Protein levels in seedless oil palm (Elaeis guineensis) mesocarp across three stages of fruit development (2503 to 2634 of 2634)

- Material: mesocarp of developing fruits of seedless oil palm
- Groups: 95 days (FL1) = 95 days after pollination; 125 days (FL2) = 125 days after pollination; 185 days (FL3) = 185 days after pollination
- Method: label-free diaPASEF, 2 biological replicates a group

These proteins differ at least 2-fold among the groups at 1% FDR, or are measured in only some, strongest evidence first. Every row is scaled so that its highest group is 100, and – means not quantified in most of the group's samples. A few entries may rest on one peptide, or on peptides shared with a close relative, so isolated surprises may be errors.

gene_or_accession,name,95 days (FL1),125 days (FL2),185 days (FL3)
ncbi_105044354,XP_010920514.1 serine/arginine repetitive matrix protein 1,53,100,43
ncbi_105039698,XP_010914253.1 polygalacturonase QRT3,73,50,100
ncbi_105035044,XP_010908741.1 histone deacetylase HDT2,81,100,48
ncbi_105043622,XP_010919535.1 callose synthase 12,65,47,100
ncbi_105054124,XP_029123070.1 shaggy-related protein kinase epsilon isoform X1,100,45,50
ncbi_105036031,XP_010910098.1 single myb histone 4,64,100,48
ncbi_105039813,"XP_010914393.1 phenylalanine--tRNA ligase, chloroplastic/mitochondrial isoform X1",43,63,100
ncbi_105044448,XP_010920652.1 serine carboxypeptidase-like,54,48,100
ncbi_105059873,XP_010941662.1 14 kDa zinc-binding protein,49,62,100
ncbi_105043151,XP_010918885.2 60S ribosomal protein L18a,98,43,100
ncbi_105041010,XP_019704452.1 LOW QUALITY PROTEIN: uncharacterized protein LOC105041010,50,74,100
ncbi_105058747,XP_010940076.1 chromatin modification-related protein MEAF6,100,46,–
ncbi_105053595,XP_010933130.1 ATP-dependent helicase BRM isoform X1,100,48,–
ncbi_105060645,"XP_010942737.1 NADH dehydrogenase [ubiquinone] iron-sulfur protein 6, mitochondrial",100,93,48
ncbi_105046663,XP_010923622.1 mitochondrial import receptor subunit TOM5 homolog,100,61,50
ncbi_105034573,XP_010908089.1 KH domain-containing protein At1g09660/At1g09670,50,47,100
ncbi_12079428,YP_006073145.1 ribosomal protein S19,100,47,55
ncbi_105042247,XP_010917683.1 probable ubiquitin-conjugating enzyme E2 16,48,100,85
ncbi_105034948,XP_029117612.1 acidic leucine-rich nuclear phosphoprotein 32-related protein 1-like,91,100,44
ncbi_105048401,XP_010925997.1 probable calcium-binding protein CML18,100,52,48
ncbi_105041379,XP_010916642.1 uncharacterized protein LOC105041379 isoform X1,–,48,100
ncbi_105058098,XP_010939192.1 uncharacterized protein LOC105058098,45,100,93
ncbi_105060309,XP_010942276.1 nudix hydrolase 2 isoform X1,48,63,100
ncbi_105058812,"XP_010940167.1 anthranilate phosphoribosyltransferase, chloroplastic isoform X1",48,48,100
ncbi_105061571,"XP_010943967.1 ADP,ATP carrier protein 1, mitochondrial",60,46,100
ncbi_105055108,XP_010935127.1 uncharacterized protein LOC105055108,73,47,100
ncbi_105042474,XP_010918007.1 DEAD-box ATP-dependent RNA helicase 38,47,55,100
ncbi_105032245,XP_010904932.1 probable ubiquitin conjugation factor E4,49,77,100
ncbi_105042282,XP_010917720.1 YTH domain-containing protein ECT4 isoform X1,83,100,46
ncbi_105051745,XP_010930641.1 tryptophan synthase beta chain 1,44,61,100
ncbi_105042806,XP_010918433.1 bifunctional epoxide hydrolase 2,46,54,100
ncbi_105057228,XP_010938050.1 uncharacterized protein LOC105057228,52,47,100
ncbi_105047735,XP_010925094.1 coatomer subunit beta'-1,52,46,100
ncbi_105056053,XP_010936414.1 SNF1-related protein kinase regulatory subunit beta-2 isoform X1,74,100,44
ncbi_105038116,XP_010912112.1 protein farnesyltransferase/geranylgeranyltransferase type-1 subunit alpha,50,100,62
ncbi_105060565,XP_010942636.1 vacuolar protein-sorting-associated protein 11 homolog,48,81,100
ncbi_105034813,XP_010908411.1 importin beta-like SAD2,44,52,100
ncbi_105043795,XP_029120009.1 calcineurin B-like protein 1 isoform X1,100,48,65
ncbi_105053352,XP_010932757.1 uncharacterized protein LOC105053352,81,100,45
ncbi_105051373,"XP_010930077.1 malate synthase, glyoxysomal isoform X1",100,49,–
ncbi_105050245,XP_010928495.1 uncharacterized protein LOC105050245,100,51,50
ncbi_105049743,XP_010927787.1 probable rRNA-processing protein EBP2 homolog isoform X1,100,82,47
ncbi_105043682,XP_010919639.1 autophagy-related protein 3,61,100,49
ncbi_105038943,XP_010913177.1 glycerophosphodiester phosphodiesterase GDPDL3 isoform X1,47,58,100
ncbi_105048527,XP_010926152.1 ERAD-associated E3 ubiquitin-protein ligase component HRD3 isoform X1,48,67,100
ncbi_105054071,XP_010933774.1 vacuolar protein sorting-associated protein 35B isoform X1,53,49,100
ncbi_105039809,XP_010914389.1 syntaxin-132,100,82,49
ncbi_105033628,XP_010906804.1 transportin MOS14 isoform X1,–,48,100
ncbi_105054213,XP_010933982.1 probable polygalacturonase isoform X1,100,52,49
ncbi_105050523,"XP_010928890.1 protein FLUORESCENT IN BLUE LIGHT, chloroplastic isoform X1",49,72,100
ncbi_105051005,XP_010929557.1 L-ascorbate oxidase homolog,100,44,71
ncbi_105054224,XP_010933994.1 uncharacterized protein LOC105054224,100,47,74
ncbi_105056568,XP_010937148.1 myosin-17 isoform X1,50,73,100
ncbi_105053528,XP_010933041.1 jacalin-related lectin 19,47,100,56
ncbi_105057955,XP_010938991.1 uncharacterized protein LOC105057955,100,90,45
ncbi_105038319,XP_019704008.1 BEL1-like homeodomain protein 1,100,47,–
ncbi_105042545,"XP_010918110.1 single-stranded DNA-binding protein, mitochondrial isoform X1",100,78,49
ncbi_105038035,XP_019704200.1 protein S-acyltransferase 8,100,57,50
ncbi_105058462,XP_010939708.1 protein DMR6-LIKE OXYGENASE 2 isoform X1,59,100,48
ncbi_105036869,XP_010910894.1 glutathione S-transferase F11,100,93,49
ncbi_105059126,"XP_010940645.1 protein LUTEIN DEFICIENT 5, chloroplastic",–,50,100
ncbi_105035100,"XP_010908815.1 probable 1-deoxy-D-xylulose-5-phosphate synthase, chloroplastic",–,100,47
ncbi_105047505,XP_010924747.1 beta-adaptin-like protein A,49,64,100
ncbi_105053720,"XP_019709344.1 H/ACA ribonucleoprotein complex subunit 4, partial",100,49,53
ncbi_105047998,XP_010925475.1 uncharacterized protein LOC105047998,97,46,100
ncbi_105047267,XP_010924425.1 hepatocyte growth factor-regulated tyrosine kinase substrate isoform X1,50,64,100
ncbi_105060429,XP_010942417.1 branched-chain-amino-acid aminotransferase-like protein 2 isoform X1,49,60,100
ncbi_105035354,XP_010909203.1 serine--glyoxylate aminotransferase,100,49,–
ncbi_105042779,XP_010918400.1 bifunctional nitrilase/nitrile hydratase NIT4B isoform X1,100,49,86
ncbi_105060830,XP_010942975.1 pectin acetylesterase 8 isoform X1,47,53,100
ncbi_105033017,XP_010905945.1 UBP1-associated protein 2B,87,100,45
ncbi_105048207,XP_010925739.1 LOW QUALITY PROTEIN: DEAD-box ATP-dependent RNA helicase 31-like,48,100,50
ncbi_105057591,XP_010938542.1 thioredoxin reductase NTRC,50,47,100
ncbi_105041011,"XP_010916095.1 peptide methionine sulfoxide reductase B1, chloroplastic isoform X1",99,100,47
ncbi_105059376,XP_010940955.1 uncharacterized protein LOC105059376,47,60,100
ncbi_105050105,XP_010928277.1 protein MEMO1 isoform X1,50,65,100
ncbi_105031985,XP_019701697.2 putative clathrin assembly protein At5g35200,48,80,100
ncbi_105034312,XP_010907715.1 exocyst complex component SEC3A isoform X1,46,55,100
ncbi_105051565,"XP_029122444.1 LOW QUALITY PROTEIN: CLP protease regulatory subunit CLPX1, mitochondrial",49,98,100
ncbi_105045248,XP_010921769.1 cullin-1,49,76,100
ncbi_105050204,XP_010928438.1 uncharacterized protein LOC105050204,48,67,100
ncbi_105049893,XP_010927978.1 protein NSP-INTERACTING KINASE 1 isoform X1,100,96,47
ncbi_105053932,"XP_010933572.1 dol-P-Man:Man(7)GlcNAc(2)-PP-Dol alpha-1,6-mannosyltransferase isoform X1",100,55,48
ncbi_105049253,XP_010927142.1 uncharacterized protein LOC105049253 isoform X1,63,48,100
ncbi_105056694,XP_010937294.1 protein FAR1-RELATED SEQUENCE 5 isoform X1,–,48,100
ncbi_105047582,XP_010924866.1 isocitrate dehydrogenase,65,50,100
ncbi_105056983,XP_010937696.1 ras-related protein RABE1c isoform X1,77,48,100
ncbi_105058154,XP_010939284.1 phosphatidylinositol transfer protein 3 isoform X1,–,100,48
ncbi_105042268,XP_010917702.2 LOW QUALITY PROTEIN: uncharacterized protein LOC105042268,50,86,100
ncbi_105047819,XP_010925208.1 calcium-binding mitochondrial carrier protein SCaMC-1 isoform X1,–,50,100
ncbi_105058975,XP_010940373.1 E3 ubiquitin-protein ligase RING1-like,54,100,47
ncbi_105052600,XP_010931760.1 mediator of RNA polymerase II transcription subunit 21 isoform X1,100,54,47
ncbi_105048676,"XP_010926375.1 probable starch synthase 4, chloroplastic/amyloplastic",47,48,100
ncbi_105035090,XP_010908801.1 signal recognition particle receptor subunit alpha,48,58,100
ncbi_105047852,XP_010925262.1 serine-threonine kinase receptor-associated protein,50,100,77
ncbi_105050114,XP_010928300.1 pyrophosphate-energized vacuolar membrane proton pump,48,–,100
ncbi_105061368,XP_010943692.1 NADH--cytochrome b5 reductase 1,47,79,100
ncbi_105059180,XP_010940714.1 putative G3BP-like protein,72,100,49
ncbi_105055553,XP_010935687.1 purple acid phosphatase 23 isoform X1,50,56,100
ncbi_105050806,XP_010929267.1 uncharacterized protein LOC105050806 isoform X1,100,66,49
ncbi_105057684,XP_010938673.1 uncharacterized protein LOC105057684,48,49,100
ncbi_105050645,XP_010929043.2 SEC14 cytosolic factor,–,48,100
ncbi_105037680,XP_010911620.1 isoflavone reductase-like protein,65,50,100
ncbi_105048582,XP_010926229.1 co-chaperone protein p23-1,100,71,50
ncbi_105043694,XP_010919654.1 uncharacterized protein LOC105043694,49,97,100
ncbi_105050558,XP_010928937.1 ataxin-3 homolog,55,100,48
ncbi_105047487,XP_010924724.1 ras-related protein RIC2,48,61,100
ncbi_105046546,XP_010923464.1 protein unc-13 homolog isoform X1,50,86,100
ncbi_105045569,XP_010922206.1 aspartyl protease 25,100,70,49
ncbi_105047443,XP_010924668.1 40S ribosomal protein S24-1,100,49,90
ncbi_105039555,"XP_010914046.2 protein TIC 55, chloroplastic",100,90,47
ncbi_105035906,XP_029117915.1 probable LRR receptor-like serine/threonine-protein kinase At1g53440,–,100,48
ncbi_105046326,XP_010923187.1 UDP-glycosyltransferase 76F1,–,49,100
ncbi_105061003,XP_010943212.1 protein MRG1 isoform X1,49,81,100
ncbi_105034484,XP_010907973.1 LOW QUALITY PROTEIN: uncharacterized protein At4g14100-like,100,50,49
ncbi_105047496,"XP_010924736.1 enoyl-CoA delta isomerase 2, peroxisomal",50,50,100
ncbi_105061379,XP_010943704.2 LOW QUALITY PROTEIN: sialyltransferase-like protein 1,52,48,100
ncbi_105059156,XP_010940680.1 monothiol glutaredoxin-S10 isoform X1,48,70,100
ncbi_105035216,XP_010908979.1 F-box protein SKIP22,58,48,100
ncbi_105044901,XP_010921286.1 protein NCA1,48,79,100
ncbi_105047656,XP_010924989.1 uncharacterized protein LOC105047656,96,100,48
ncbi_105040096,XP_010914777.1 suppressor of mec-8 and unc-52 protein homolog 1,49,100,89
ncbi_105052389,XP_010931488.1 protein DETOXIFICATION 21,100,49,–
ncbi_105049206,XP_010927077.1 ruBisCO large subunit-binding protein subunit alpha isoform X1,48,81,100
ncbi_105059628,"XP_010941303.1 bifunctional protein FolD 4, chloroplastic",49,63,100
ncbi_105061171,XP_010943443.1 bZIP transcription factor 16 isoform X1,100,80,50
ncbi_105052661,"XP_010931860.1 50S ribosomal protein L24, chloroplastic isoform X1",100,73,49
ncbi_105056820,XP_019710073.1 serine/arginine-rich splicing factor SC35,49,92,100
ncbi_105050293,"XP_010928555.1 succinate dehydrogenase subunit 7, mitochondrial isoform X1",100,50,71
ncbi_105043802,XP_010919818.1 LOW QUALITY PROTEIN: poly(U)-specific endoribonuclease-A,100,55,50
ncbi_105048443,XP_010926048.1 uncharacterized protein LOC105048443,50,100,–
ncbi_105049801,XP_010927862.1 ras-related protein RABA2a,100,50,64